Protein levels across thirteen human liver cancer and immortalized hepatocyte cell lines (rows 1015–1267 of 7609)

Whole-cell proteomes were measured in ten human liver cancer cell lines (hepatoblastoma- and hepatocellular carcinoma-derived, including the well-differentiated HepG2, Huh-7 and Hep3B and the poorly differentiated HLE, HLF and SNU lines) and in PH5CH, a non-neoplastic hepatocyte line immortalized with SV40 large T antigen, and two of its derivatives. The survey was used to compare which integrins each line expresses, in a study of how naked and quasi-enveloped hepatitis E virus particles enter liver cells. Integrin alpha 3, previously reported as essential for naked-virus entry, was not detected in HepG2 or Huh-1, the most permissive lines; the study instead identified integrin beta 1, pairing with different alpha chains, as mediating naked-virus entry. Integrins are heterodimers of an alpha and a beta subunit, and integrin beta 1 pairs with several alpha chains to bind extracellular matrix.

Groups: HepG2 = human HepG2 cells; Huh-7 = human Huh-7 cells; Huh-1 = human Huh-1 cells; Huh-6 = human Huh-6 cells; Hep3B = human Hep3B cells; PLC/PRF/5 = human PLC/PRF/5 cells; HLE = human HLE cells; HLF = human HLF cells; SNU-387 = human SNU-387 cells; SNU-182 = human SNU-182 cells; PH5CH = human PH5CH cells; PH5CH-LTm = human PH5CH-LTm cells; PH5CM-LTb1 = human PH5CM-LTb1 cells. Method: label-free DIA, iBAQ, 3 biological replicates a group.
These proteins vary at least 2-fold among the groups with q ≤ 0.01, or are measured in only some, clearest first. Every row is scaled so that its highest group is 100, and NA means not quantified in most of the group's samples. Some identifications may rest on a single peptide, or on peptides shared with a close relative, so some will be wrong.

symbol	accession	description	HepG2	Huh-7	Huh-1	Huh-6	Hep3B	PLC/PRF/5	HLE	HLF	SNU-387	SNU-182	PH5CH	PH5CH-LTm	PH5CM-LTb1
CYP4F11	Q9HBI6	Cytochrome P450 4F11	19	4	100	11	<1	3	NA	NA	3	NA	<1	NA	NA
ADH6	P28332	Alcohol dehydrogenase 6	100	26	81	9	22	78	14	13	15	14	10	16	15
ACYP1	P07311	Acylphosphatase-1	22	30	29	15	13	20	67	66	100	13	45	30	55
TMBIM1	Q969X1	Protein lifeguard 3	24	56	23	19	43	12	15	14	100	9	16	14	19
COL6A5	A8TX70	Collagen alpha-5(VI) chain	11	16	7	19	17	6	21	35	100	79	27	27	31
ZFHX4	Q86UP3	Zinc finger homeobox protein 4	NA	NA	NA	5	1	3	7	13	NA	<1	71	79	100
MAGI1	Q96QZ7	Membrane-associated guanylate kinase, WW and PDZ domain-containing protein 1	100	46	28	80	56	45	3	3	17	44	11	8	12
DNMT3B	Q9UBC3	DNA (cytosine-5)-methyltransferase 3B	3	26	1	100	25	7	2	3	NA	NA	1	NA	NA
SNAP29	O95721	Synaptosomal-associated protein 29	7	32	9	17	16	10	20	17	29	100	22	27	24
MIA2	Q96PC5	Melanoma inhibitory activity protein 2	53	100	70	20	55	44	19	14	28	26	14	7	9
PUDP	Q08623	Pseudouridine-5'-phosphatase	30	100	NA	49	29	95	68	59	55	17	9	10	14
LIMA1	Q9UHB6	LIM domain and actin-binding protein 1	17	33	26	14	43	31	14	15	31	100	18	24	14
IQGAP3	Q86VI3	Ras GTPase-activating-like protein IQGAP3	8	60	33	36	40	25	56	57	100	20	49	43	43
CCDC85C	A6NKD9	Coiled-coil domain-containing protein 85C	42	50	6	48	26	16	10	15	6	95	81	76	100
FUCA1	P04066	Tissue alpha-L-fucosidase	66	17	12	56	10	100	7	14	76	28	7	7	7
PAPSS2	O95340	Bifunctional 3'-phosphoadenosine 5'-phosphosulfate synthase 2	1	27	100	8	16	21	3	22	47	35	33	34	33
PEBP1	P30086	Phosphatidylethanolamine-binding protein 1	83	47	100	40	48	48	10	17	21	23	16	20	19
EMD	P50402	Emerin	9	11	20	18	11	17	58	41	100	30	42	43	41
FASN	P49327	Fatty acid synthase	50	100	45	32	61	54	27	39	12	28	27	21	18
BAIAP2L1	Q9UHR4	BAR/IMD domain-containing adapter protein 2-like 1	21	88	79	75	100	78	33	22	18	31	23	6	13
GPC4	O75487	Glypican-4	1	1	<1	2	5	3	NA	<1	NA	100	1	NA	NA
FGFR4	P22455	Fibroblast growth factor receptor 4	95	100	13	21	42	57	NA	9	NA	NA	3	NA	3
THEM6	Q8WUY1	Protein THEM6	65	NA	100	39	36	11	52	59	18	17	70	77	78
MMAB	Q96EY8	Corrinoid adenosyltransferase MMAB	46	93	100	35	35	20	45	35	69	7	72	39	35
RHEB	Q15382	GTP-binding protein Rheb	15	35	38	43	20	45	28	28	100	66	47	52	49
LOX	P28300	Protein-lysine 6-oxidase	11	24	2	<1	11	NA	9	2	70	100	3	20	33
RAB13	P51153	Ras-related protein Rab-13	13	27	51	30	17	100	56	57	54	36	53	67	56
FNBP1L	Q5T0N5	Formin-binding protein 1-like	44	62	72	84	63	92	30	16	6	100	22	13	14
LRRC8E	Q6NSJ5	Volume-regulated anion channel subunit LRRC8E	37	7	5	27	5	12	2	8	26	22	72	76	100
AJUBA	Q96IF1	LIM domain-containing protein ajuba	100	59	70	25	81	22	65	74	20	9	36	38	52
NUF2	Q9BZD4	Kinetochore protein Nuf2	4	28	39	27	32	20	52	72	71	39	55	79	100
HDAC6	Q9UBN7	Protein deacetylase HDAC6	25	39	14	8	11	51	21	30	100	15	15	15	15
CLIC3	O95833	Chloride intracellular channel protein 3	2	4	2	2	7	NA	NA	<1	14	100	3	NA	2
KRT7	P08729	Keratin, type II cytoskeletal 7	10	27	29	28	23	14	27	25	14	36	66	70	100
USP14	P54578	Ubiquitin carboxyl-terminal hydrolase 14	18	31	34	23	14	38	29	35	38	68	58	58	100
LYPLA2	O95372	Acyl-protein thioesterase 2	56	71	42	82	100	45	29	31	37	65	20	18	16
AKR7A3	O95154	Aldo-keto reductase family 7 member A3	15	10	100	16	11	17	16	11	14	5	9	8	7
RAPH1	Q70E73	Ras-associated and pleckstrin homology domains-containing protein 1	8	14	9	12	10	8	9	9	100	7	11	22	11
LRP2	P98164	Low-density lipoprotein receptor-related protein 2	2	2	4	100	<1	58	1	NA	NA	NA	8	NA	<1
VSNL1	P62760	Visinin-like protein 1	61	100	47	NA	43	NA	NA	NA	1	24	NA	NA	<1
CSRP1	P21291	Cysteine and glycine-rich protein 1	13	84	3	30	21	9	27	91	100	35	59	62	53
SDF2	Q99470	Stromal cell-derived factor 2	75	83	46	86	100	40	28	23	41	16	47	9	10
SLC25A35	Q3KQZ1	Solute carrier family 25 member 35	NA	4	8	2	7	100	NA	21	5	NA	7	2	3
TUBB6	Q9BUF5	Tubulin beta-6 chain	17	42	11	31	8	15	44	73	29	100	26	21	24
MRS2	Q9HD23	Magnesium transporter MRS2 homolog, mitochondrial	39	8	9	100	35	37	5	3	NA	13	10	20	26
WNT5B	Q9H1J7	Protein Wnt-5b	NA	NA	NA	NA	NA	1	100	77	NA	3	12	30	12
MCC	P23508	Colorectal mutant cancer protein	2	100	20	17	5	2	NA	3	2	24	6	4	2
PHLDA2	Q53GA4	Pleckstrin homology-like domain family A member 2	7	7	25	73	33	11	17	40	69	12	80	81	100
IPO4	Q8TEX9	Importin-4	100	64	64	21	57	27	57	61	18	31	30	33	35
C1orf122	Q6ZSJ8	Uncharacterized protein C1orf122	25	14	33	44	16	37	13	16	7	100	28	7	7
ARHGEF10L	Q9HCE6	Rho guanine nucleotide exchange factor 10-like protein	15	5	4	4	9	100	NA	NA	<1	<1	NA	NA	NA
SRPRA	P08240	Signal recognition particle receptor subunit alpha	37	44	45	49	46	100	63	66	25	57	19	16	22
SHANK2	Q9UPX8	SH3 and multiple ankyrin repeat domains protein 2	49	100	37	23	33	75	68	66	78	3	52	47	61
NDUFAF7	Q7L592	Protein arginine methyltransferase NDUFAF7, mitochondrial	100	9	43	79	24	70	12	28	4	30	16	11	12
PPME1	Q9Y570	Protein phosphatase methylesterase 1	11	5	13	15	4	10	35	100	23	39	12	12	16
FAM120A	Q9NZB2	Constitutive coactivator of PPAR-gamma-like protein 1	23	33	69	40	27	18	18	16	100	31	37	42	41
PDIA4	P13667	Protein disulfide-isomerase A4	69	49	19	48	35	100	18	20	41	35	20	23	18
GNA11	P29992	Guanine nucleotide-binding protein subunit alpha-11	29	51	29	16	40	19	47	46	100	31	48	54	66
SMARCA4	P51532	SWI/SNF-related matrix-associated actin-dependent regulator of chromatin subfamily A member 4	65	89	64	85	100	NA	18	17	38	60	79	86	82
EARS2	Q5JPH6	Nondiscriminating glutamyl-tRNA synthetase EARS2, mitochondrial	100	35	31	38	48	42	55	51	10	21	36	17	29
EEF2K	O00418	Eukaryotic elongation factor 2 kinase	100	34	73	32	72	56	41	39	94	6	34	32	30
CDK1	P06493	Cyclin-dependent kinase 1	16	93	45	91	58	32	77	68	39	56	89	89	100
PLOD3	O60568	Multifunctional procollagen lysine hydroxylase and glycosyltransferase LH3	40	50	16	41	47	39	26	28	100	64	42	41	26
FLYWCH2	Q96CP2	FLYWCH family member 2	51	34	5	34	8	76	49	72	35	100	73	41	31
NFKBIE	O00221	NF-kappa-B inhibitor epsilon	30	41	17	5	78	47	35	38	22	12	88	100	85
SEPTIN8	Q92599	Septin-8	29	13	17	49	26	10	25	22	83	100	30	30	31
PTPN12	Q05209	Tyrosine-protein phosphatase non-receptor type 12	47	13	37	22	66	45	33	35	100	69	52	46	36
FUT8	Q9BYC5	Alpha-(1,6)-fucosyltransferase	21	3	<1	NA	NA	8	2	2	100	36	32	10	10
SLC38A10	Q9HBR0	Solute carrier family 38 member 10	52	47	5	33	38	64	15	10	100	88	16	15	13
SDC1	P18827	Syndecan-1	100	74	58	20	28	20	1	NA	3	3	47	53	47
TRIM21	P19474	E3 ubiquitin-protein ligase TRIM21	16	4	34	100	24	20	85	90	79	9	21	26	30
MPST	P25325	3-mercaptopyruvate sulfurtransferase	80	64	61	42	100	65	15	21	23	29	18	16	16
UGCG	Q16739	Ceramide glucosyltransferase	2	24	6	28	11	16	100	91	43	33	35	11	30
TNFRSF10B	O14763	Tumor necrosis factor receptor superfamily member 10B	52	29	NA	19	12	19	43	36	23	7	42	75	100
ACSF2	Q96CM8	Medium-chain acyl-CoA ligase ACSF2, mitochondrial	100	19	29	14	15	16	2	6	5	28	12	13	9
SAMD9	Q5K651	Sterile alpha motif domain-containing protein 9	NA	<1	4	NA	1	3	6	6	100	23	7	19	7
LANCL1	O43813	Glutathione S-transferase LANCL1	40	16	15	23	18	100	21	22	42	43	17	23	21
GRK2	P25098	Beta-adrenergic receptor kinase 1	19	90	19	16	53	18	21	21	100	21	24	19	18
SACS	Q9NZJ4	Sacsin	11	12	13	9	7	10	100	60	35	74	68	70	55
CAMK4	Q16566	Calcium/calmodulin-dependent protein kinase type IV	3	3	9	3	4	9	99	100	9	83	5	9	8
TBC1D8	O95759	TBC1 domain family member 8	59	36	NA	4	23	84	4	3	100	NA	31	38	45
PXDN	Q92626	Peroxidasin homolog	5	1	NA	2	2	2	NA	5	NA	100	28	35	20
PHPT1	Q9NRX4	14 kDa phosphohistidine phosphatase	46	100	50	83	27	36	21	24	17	34	17	6	6
FKBP7	Q9Y680	Peptidyl-prolyl cis-trans isomerase FKBP7	11	27	NA	3	9	19	12	14	50	100	9	6	8
FAM111A	Q96PZ2	Serine protease FAM111A	3	7	35	5	10	47	100	95	20	NA	45	81	100
SNUPN	O95149	Snurportin-1	5	42	43	32	84	54	82	66	52	52	90	100	83
RAB8B	Q92930	Ras-related protein Rab-8B	13	100	12	12	40	20	13	15	45	13	22	26	23
SLC16A3	O15427	Monocarboxylate transporter 4	100	28	NA	2	13	7	4	13	82	42	43	47	40
RBM23	Q86U06	Probable RNA-binding protein 23	<1	100	50	16	NA	NA	43	50	28	21	35	9	11
EHBP1L1	Q8N3D4	EH domain-binding protein 1-like protein 1	31	10	23	34	27	52	79	100	72	33	87	61	61
ROR1	Q01973	Inactive tyrosine-protein kinase transmembrane receptor ROR1	NA	NA	2	33	NA	1	5	NA	100	21	30	22	9
IFITM3	Q01628	Interferon-induced transmembrane protein 3	37	11	15	9	52	78	44	75	100	62	59	32	28
GDAP1	Q8TB36	Ganglioside-induced differentiation-associated protein 1	100	11	42	5	16	52	35	35	NA	27	9	24	22
PON2	Q15165	Serum paraoxonase/arylesterase 2	28	35	19	22	23	100	15	9	14	23	8	9	8
STX18	Q9P2W9	Syntaxin-18	85	100	48	39	33	28	55	44	25	62	17	13	8
MVK	Q03426	Mevalonate kinase	49	100	54	50	44	35	43	45	16	12	29	15	16
FDPS	P14324	Farnesyl pyrophosphate synthase	32	64	36	25	100	42	21	24	24	14	38	26	26
HSPA4L	O95757	Heat shock 70 kDa protein 4L	61	44	61	56	43	73	46	49	11	23	54	88	100
GMIP	Q9P107	GEM-interacting protein	11	42	12	17	31	7	13	8	3	100	65	50	20
PTGR3	Q8N4Q0	Prostaglandin reductase 3	100	32	23	86	46	66	6	3	48	47	24	37	37
FCGRT	P55899	IgG receptor FcRn large subunit p51	100	52	51	10	50	82	NA	6	7	41	17	NA	NA
CNP	P09543	2',3'-cyclic-nucleotide 3'-phosphodiesterase	100	20	46	16	32	22	31	31	35	20	24	31	32
CXorf38	Q8TB03	Uncharacterized protein CXorf38	10	61	58	69	39	43	72	71	100	29	50	45	42
PRXL2A	Q9BRX8	Peroxiredoxin-like 2A	85	75	64	100	53	41	11	2	18	38	19	13	17
SEL1L	Q9UBV2	Protein sel-1 homolog 1	100	57	34	28	66	91	24	27	30	47	24	13	16
SALL4	Q9UJQ4	Sal-like protein 4	NA	NA	NA	100	2	3	4	NA	<1	<1	<1	NA	NA
CDCA5	Q96FF9	Sororin	21	23	39	79	60	32	55	50	18	11	100	77	72
TMEM161A	Q9NX61	Transmembrane protein 161A	22	49	26	15	39	100	21	17	2	20	41	48	NA
KIF4A	O95239	Chromosome-associated kinesin KIF4A	14	41	42	60	29	30	100	92	35	19	71	77	83
DNAAF5	Q86Y56	Dynein axonemal assembly factor 5	48	13	35	57	100	27	56	63	40	37	74	90	84
LPGAT1	Q92604	Acyl-CoA:lysophosphatidylglycerol acyltransferase 1	7	11	22	6	20	100	6	7	6	11	5	2	2
TBC1D5	Q92609	TBC1 domain family member 5	22	26	19	17	20	11	29	20	100	32	10	11	11
EPS8L3	Q8TE67	Epidermal growth factor receptor kinase substrate 8-like protein 3	15	41	100	19	24	27	2	2	NA	NA	NA	NA	NA
PEX6	Q13608	Peroxisomal ATPase PEX6	1	NA	NA	5	39	100	NA	5	13	8	56	53	50
LMAN1	P49257	Protein ERGIC-53	100	75	38	36	39	100	29	29	48	74	26	19	17
OCIAD2	Q56VL3	OCIA domain-containing protein 2	NA	NA	32	NA	NA	3	100	84	14	NA	34	31	30
JADE1	Q6IE81	Protein Jade-1	11	13	7	35	27	6	56	100	10	31	61	74	75
CLEC3B	P05452	Tetranectin	30	23	6	10	25	NA	8	6	100	34	19	48	44
TRAM1	Q15629	Translocating chain-associated membrane protein 1	26	38	21	25	25	23	9	10	12	19	49	83	100
EHD1	Q9H4M9	EH domain-containing protein 1	23	23	23	24	27	22	49	51	77	37	100	84	95
PLEKHG3	A1L390	Pleckstrin homology domain-containing family G member 3	5	37	24	61	51	27	7	10	8	100	41	27	41
NEK7	Q8TDX7	Serine/threonine-protein kinase Nek7	7	15	14	15	14	10	22	42	41	100	47	40	49
NENF	Q9UMX5	Neudesin	4	14	7	9	14	10	26	12	100	42	28	45	40
COQ8B	Q96D53	Atypical kinase COQ8B, mitochondrial	23	5	21	32	49	96	69	100	27	84	23	9	7
GNAI2	P04899	Guanine nucleotide-binding protein G(i) subunit alpha-2	21	18	26	23	20	16	51	49	100	29	40	39	38
PPP1R9B	Q96SB3	Neurabin-2	26	14	13	23	9	26	37	40	100	18	18	27	17
TPD52L1	Q16890	Tumor protein D53	NA	NA	85	46	77	NA	NA	NA	100	82	23	4	6
TNXB	P22105	Tenascin-X	NA	2	NA	<1	<1	NA	1	<1	100	4	1	2	4
PDPR	Q8NCN5	Pyruvate dehydrogenase phosphatase regulatory subunit, mitochondrial	78	39	22	17	21	29	36	43	52	100	48	61	62
USP1	O94782	Ubiquitin carboxyl-terminal hydrolase 1	26	29	27	39	25	17	98	73	22	6	72	100	89
HPDL	Q96IR7	4-hydroxyphenylpyruvate dioxygenase-like protein	NA	<1	100	NA	NA	NA	NA	NA	<1	4	7	5	6
QKI	Q96PU8	KH domain-containing RNA-binding protein QKI	37	49	20	16	81	24	44	46	100	94	45	43	36
UHRF2	Q96PU4	E3 ubiquitin-protein ligase UHRF2	84	55	25	88	75	8	43	41	45	55	65	100	84
POLRMT	O00411	DNA-directed RNA polymerase, mitochondrial	89	49	70	26	100	57	40	28	10	12	29	28	32
PLPBP	O94903	Pyridoxal phosphate homeostasis protein	74	100	41	35	66	56	26	23	49	13	26	32	42
VAMP8	Q9BV40	Vesicle-associated membrane protein 8	29	74	36	41	100	71	5	11	54	34	71	78	92
FAM162A	Q96A26	Protein FAM162A	52	52	100	53	30	59	13	15	7	23	16	7	6
DPM1	O60762	Dolichol-phosphate mannosyltransferase subunit 1	53	55	76	60	47	100	25	35	68	11	27	26	22
LONP1	P36776	Lon protease homolog, mitochondrial	97	46	69	50	100	68	28	28	34	34	23	20	29
DOCK10	Q96BY6	Dedicator of cytokinesis protein 10	<1	10	<1	<1	NA	1	100	69	25	13	45	41	29
GALK2	Q01415	N-acetylgalactosamine kinase	22	28	97	15	24	100	18	19	21	7	14	14	13
LAMC2	Q13753	Laminin subunit gamma-2	NA	NA	NA	18	NA	NA	NA	NA	25	100	6	<1	8
ANXA13	P27216	Annexin A13	6	14	100	17	21	21	21	16	48	26	25	22	24
PARP1	P09874	Poly [ADP-ribose] polymerase 1	52	100	35	49	91	15	37	29	33	45	74	87	80
SCFD1	Q8WVM8	Sec1 family domain-containing protein 1	56	100	32	21	16	21	23	19	32	25	15	15	16
CDC42EP4	Q9H3Q1	Cdc42 effector protein 4	16	42	29	12	93	14	20	20	100	49	30	48	42
PROSER2	Q86WR7	Proline and serine-rich protein 2	26	55	69	100	52	86	9	47	4	95	78	39	85
CD70	P32970	CD70 antigen	NA	NA	NA	NA	NA	5	98	100	13	NA	9	3	NA
CTSC	P53634	Dipeptidyl peptidase 1	70	44	77	39	44	87	4	7	31	100	16	7	7
PSTPIP2	Q9H939	Proline-serine-threonine phosphatase-interacting protein 2	<1	1	NA	100	3	28	NA	NA	NA	10	NA	3	NA
NFXL1	Q6ZNB6	NF-X1-type zinc finger protein NFXL1	55	37	100	43	81	60	16	15	5	25	18	21	12
EPS8	Q12929	Epidermal growth factor receptor kinase substrate 8	28	47	14	3	50	100	61	33	73	4	15	14	10
RETREG2	Q8NC44	Reticulophagy regulator 2	49	7	41	14	32	36	39	51	100	31	7	NA	NA
TPM2	P07951	Tropomyosin beta chain	2	7	2	3	7	5	15	9	6	100	29	15	15
SPTAN1	Q13813	Spectrin alpha chain, non-erythrocytic 1	43	100	36	42	97	31	18	20	47	45	34	29	35
RNF31	Q96EP0	E3 ubiquitin-protein ligase RNF31	100	31	30	20	39	8	40	44	27	26	22	23	25
IFI30	P13284	Gamma-interferon-inducible lysosomal thiol reductase	48	12	24	28	100	94	<1	NA	7	NA	12	12	9
ACOX3	O15254	Peroxisomal acyl-coenzyme A oxidase 3	82	42	3	24	100	70	46	41	22	66	37	30	25
DST	Q03001	Dystonin	15	24	30	16	18	14	71	64	100	10	42	54	52
OPLAH	O14841	5-oxoprolinase	100	59	80	59	22	23	3	2	32	<1	22	10	11
CPE	P16870	Carboxypeptidase E	74	4	NA	47	NA	3	NA	NA	100	34	NA	<1	28
NLRP7	Q8WX94	NACHT, LRR and PYD domains-containing protein 7	NA	NA	34	100	NA	87	NA	8	NA	NA	17	13	14
RUFY3	Q7L099	Protein RUFY3	31	52	22	38	100	27	30	31	9	32	14	8	3
ERAP1	Q9NZ08	Endoplasmic reticulum aminopeptidase 1	39	45	21	19	20	47	54	81	100	30	11	16	14
CORO1A	P31146	Coronin-1A	57	29	2	10	34	17	33	20	12	100	50	75	75
MCM10	Q7L590	Protein MCM10 homolog	22	26	26	15	19	31	52	44	17	6	60	94	100
KCTD12	Q96CX2	BTB/POZ domain-containing protein KCTD12	NA	NA	NA	NA	NA	NA	1	NA	100	67	32	62	14
FAM83H	Q6ZRV2	Protein FAM83H	42	38	87	95	49	78	3	4	37	100	66	74	96
USP40	Q9NVE5	Ubiquitin carboxyl-terminal hydrolase 40	100	37	2	53	98	43	20	34	65	48	33	42	32
DDT	P30046	D-dopachrome decarboxylase	37	52	78	92	100	40	31	39	39	13	19	18	17
TAGLN	Q01995	Transgelin	19	12	<1	4	5	<1	<1	24	1	100	7	<1	1
GHDC	Q8N2G8	GH3 domain-containing protein	62	49	54	54	75	100	12	4	61	15	30	40	49
FAM98C	Q17RN3	Protein FAM98C	67	4	38	2	NA	100	33	34	98	NA	NA	NA	5
MRPL33	O75394	Large ribosomal subunit protein bL33m	100	46	74	66	48	50	63	48	44	65	50	8	8
ZNF768	Q9H5H4	Zinc finger protein 768	69	38	4	NA	76	17	40	25	28	50	54	100	90
EFNB1	P98172	Ephrin-B1	6	NA	12	18	2	4	7	3	100	62	36	25	25
APBB2	Q92870	Amyloid beta precursor protein binding family B member 2	14	3	34	28	27	13	79	93	94	100	35	29	10
ECHDC1	Q9NTX5	Ethylmalonyl-CoA decarboxylase	46	61	100	71	72	85	61	67	91	17	21	27	22
PLCD3	Q8N3E9	1-phosphatidylinositol 4,5-bisphosphate phosphodiesterase delta-3	46	3	56	37	21	100	8	15	49	13	22	28	30
REPS2	Q8NFH8	RalBP1-associated Eps domain-containing protein 2	NA	NA	<1	NA	NA	NA	NA	NA	34	100	<1	NA	<1
RAB6A	P20340	Ras-related protein Rab-6A	26	19	23	23	15	26	19	17	100	25	13	14	17
ISOC1	Q96CN7	Isochorismatase domain-containing protein 1	97	100	71	57	57	77	73	62	48	14	22	30	30
PPFIBP2	Q8ND30	Liprin-beta-2	30	25	24	100	31	14	10	6	29	13	11	12	12
POFUT2	Q9Y2G5	GDP-fucose protein O-fucosyltransferase 2	42	53	7	49	35	36	32	31	61	100	21	7	14
CREB3L2	Q70SY1	Cyclic AMP-responsive element-binding protein 3-like protein 2	25	99	NA	100	NA	2	NA	NA	5	17	NA	NA	NA
CENPQ	Q7L2Z9	Centromere protein Q	49	54	48	93	42	4	100	83	51	24	95	77	90
ETV3	P41162	ETS translocation variant 3	4	11	5	55	9	8	68	47	64	9	83	100	80
PPIB	P23284	Peptidyl-prolyl cis-trans isomerase B	60	31	19	50	45	100	25	27	37	46	21	25	22
PM20D2	Q8IYS1	Xaa-Arg dipeptidase	44	38	35	19	39	41	100	53	22	5	37	41	34
DDX59	Q5T1V6	Probable ATP-dependent RNA helicase DDX59	19	13	26	19	14	18	49	47	100	9	17	4	2
ACYP2	P14621	Acylphosphatase-2	47	44	NA	4	48	NA	5	3	22	100	15	14	13
GINS1	Q14691	DNA replication complex GINS protein PSF1	20	30	32	29	11	11	68	43	13	18	74	100	95
SIPA1L3	O60292	Signal-induced proliferation-associated 1-like protein 3	15	100	32	18	76	78	93	92	4	19	63	64	37
IBTK	Q9P2D0	Inhibitor of Bruton tyrosine kinase	28	15	14	34	22	100	12	10	6	1	5	4	2
EMILIN1	Q9Y6C2	EMILIN-1	100	29	12	26	27	14	NA	4	8	12	6	10	7
FOSL2	P15408	Fos-related antigen 2	5	NA	3	31	NA	5	6	7	100	64	66	96	65
CLIC1	O00299	Chloride intracellular channel protein 1	36	37	16	20	68	43	50	50	100	29	41	57	44
TBL1XR1	Q9BZK7	F-box-like/WD repeat-containing protein TBL1XR1	44	59	51	65	87	9	53	51	100	52	84	50	54
IMPA2	O14732	Inositol monophosphatase 2	24	53	100	42	14	17	19	25	31	31	11	10	18
IQGAP1	P46940	Ras GTPase-activating-like protein IQGAP1	15	22	20	30	20	30	27	32	100	23	35	33	31
IMPACT	Q9P2X3	Protein IMPACT	18	15	32	62	45	58	85	100	64	97	13	16	5
LRRC1	Q9BTT6	Leucine-rich repeat-containing protein 1	64	30	35	100	74	56	12	13	30	62	30	12	19
RANBP1	P43487	Ran-specific GTPase-activating protein	12	26	13	18	22	11	17	19	14	100	17	19	16
SNX30	Q5VWJ9	Sorting nexin-30	72	34	31	95	40	47	17	10	78	100	26	7	8
CAD	P27708	Multifunctional protein CAD	24	25	68	85	69	88	99	100	47	88	61	78	86
RFK	Q969G6	Riboflavin kinase	29	39	56	96	29	100	38	31	37	71	31	6	26
WLS	Q5T9L3	Protein wntless homolog	NA	1	34	80	2	NA	11	58	11	100	11	13	10
UGT1A6	P19224	UDP-glucuronosyltransferase 1A6	NA	NA	100	NA	NA	NA	NA	NA	7	<1	NA	NA	<1
PALS2	Q9NZW5	Protein PALS2	25	53	96	69	100	14	31	26	49	39	43	66	58
SLC2A6	Q9UGQ3	Solute carrier family 2, facilitated glucose transporter member 6	48	100	45	83	37	76	55	36	1	50	59	38	83
EZR	P15311	Ezrin	9	14	15	20	14	15	10	16	35	100	21	21	24
CDK5RAP3	Q96JB5	CDK5 regulatory subunit-associated protein 3	52	38	39	28	37	76	36	39	100	40	21	20	18
DMD	P11532	Dystrophin	58	83	38	86	16	NA	10	3	58	100	2	NA	NA
PDIA6	Q15084	Protein disulfide-isomerase A6	84	29	20	19	25	100	36	38	82	44	19	26	26
KYAT3	Q6YP21	Kynurenine--oxoglutarate transaminase 3	39	18	36	41	52	48	10	16	100	49	18	19	18
FAM210B	Q96KR6	Protein FAM210B, mitochondrial	100	2	13	25	2	2	NA	<1	3	1	NA	NA	NA
ZC3HAV1L	Q96H79	Zinc finger CCCH-type antiviral protein 1-like	37	68	56	20	74	100	54	87	52	11	20	14	10
FMNL2	Q96PY5	Formin-like protein 2	83	17	8	11	17	7	46	35	100	15	13	23	21
P4HA1	P13674	Prolyl 4-hydroxylase subunit alpha-1	48	70	20	53	15	39	35	45	63	100	29	23	21
PGM2L1	Q6PCE3	Glucose 1,6-bisphosphate synthase	4	32	6	5	6	10	18	9	47	100	10	9	8
PJA2	O43164	E3 ubiquitin-protein ligase Praja-2	8	50	23	4	10	26	31	21	66	100	13	18	17
GALNT3	Q14435	Polypeptide N-acetylgalactosaminyltransferase 3	NA	NA	NA	31	100	8	1	NA	NA	NA	NA	<1	NA
IGSF1	Q8N6C5	Immunoglobulin superfamily member 1	100	82	6	17	NA	2	2	2	1	NA	2	NA	NA
TSPYL5	Q86VY4	Testis-specific Y-encoded-like protein 5	NA	NA	NA	NA	<1	<1	NA	NA	NA	100	NA	NA	NA
ICE2	Q659A1	Little elongation complex subunit 2	3	3	3	6	3	4	6	5	4	6	60	57	100
KLK6	Q92876	Kallikrein-6	NA	NA	NA	7	NA	NA	1	NA	NA	100	<1	NA	NA
TLN1	Q9Y490	Talin-1	19	54	21	16	33	54	15	21	100	32	26	29	26
ZFPM1	Q8IX07	Zinc finger protein ZFPM1	27	100	5	17	33	1	<1	NA	NA	NA	2	4	NA
WIPI2	Q9Y4P8	WD repeat domain phosphoinositide-interacting protein 2	19	27	29	30	100	7	15	16	58	57	56	47	43
TINAGL1	Q9GZM7	Tubulointerstitial nephritis antigen-like	2	NA	NA	100	2	NA	NA	NA	NA	69	8	NA	14
COPZ2	Q9P299	Coatomer subunit zeta-2	NA	NA	NA	NA	NA	NA	NA	NA	100	18	2	<1	NA
PTER	Q96BW5	N-acetyltaurine hydrolase	7	27	36	40	25	100	14	8	27	29	5	5	5
CHCHD2	Q9Y6H1	Coiled-coil-helix-coiled-coil-helix domain-containing protein 2	33	62	70	100	96	89	27	29	13	64	40	23	15
CDH17	Q12864	Cadherin-17	<1	2	26	100	NA	1	NA	<1	NA	NA	NA	NA	NA
RFC1	P35251	Replication factor C subunit 1	52	29	29	25	100	30	58	56	15	27	72	73	85
CLDN6	P56747	Claudin-6	10	89	4	100	NA	NA	NA	NA	3	5	NA	NA	NA
NCOR2	Q9Y618	Nuclear receptor corepressor 2	24	10	5	18	13	6	54	97	51	100	78	67	60
CDC42EP2	O14613	Cdc42 effector protein 2	2	8	5	39	8	NA	25	13	50	49	100	62	59
UGT2B7	P16662	UDP-glucuronosyltransferase 2B7	13	NA	100	NA	<1	NA	NA	NA	NA	NA	NA	NA	NA
CD320	Q9NPF0	CD320 antigen	34	37	32	73	46	28	NA	19	5	7	61	100	70
RNF115	Q9Y4L5	E3 ubiquitin-protein ligase RNF115	4	22	100	15	41	22	41	29	18	22	23	33	29
CCDC51	Q96ER9	Mitochondrial potassium channel	72	56	76	100	31	44	42	34	10	28	27	34	29
HSD17B11	Q8NBQ5	Estradiol 17-beta-dehydrogenase 11	46	100	15	13	31	87	14	19	37	21	23	22	30
TXN2	Q99757	Thioredoxin, mitochondrial	58	35	56	62	100	31	36	40	<1	29	22	NA	NA
FTCD	O95954	Formimidoyltransferase-cyclodeaminase	100	18	10	49	19	9	18	7	<1	5	6	<1	2
NDRG2	Q9UN36	Protein NDRG2	54	79	82	75	100	61	9	NA	28	47	27	29	40
PRXL2B	Q8TBF2	Prostamide/prostaglandin F synthase	52	3	9	55	46	23	17	16	100	18	26	34	35
NIPSNAP1	Q9BPW8	Protein NipSnap homolog 1	100	88	51	41	64	44	16	29	10	47	16	13	11
ATP2B2	Q01814	Plasma membrane calcium-transporting ATPase 2	18	100	49	25	63	28	8	6	40	23	14	15	11
CP	P00450	Ceruloplasmin	14	7	48	2	17	100	NA	NA	9	NA	2	NA	NA
ASNS	P08243	Asparagine synthetase [glutamine-hydrolyzing]	33	30	19	54	39	100	19	29	10	23	9	15	14
AFM	P43652	Afamin	19	71	16	27	38	4	15	15	100	18	77	30	69
GTPBP8	Q8N3Z3	GTP-binding protein 8	33	47	18	45	70	15	17	16	4	42	58	74	100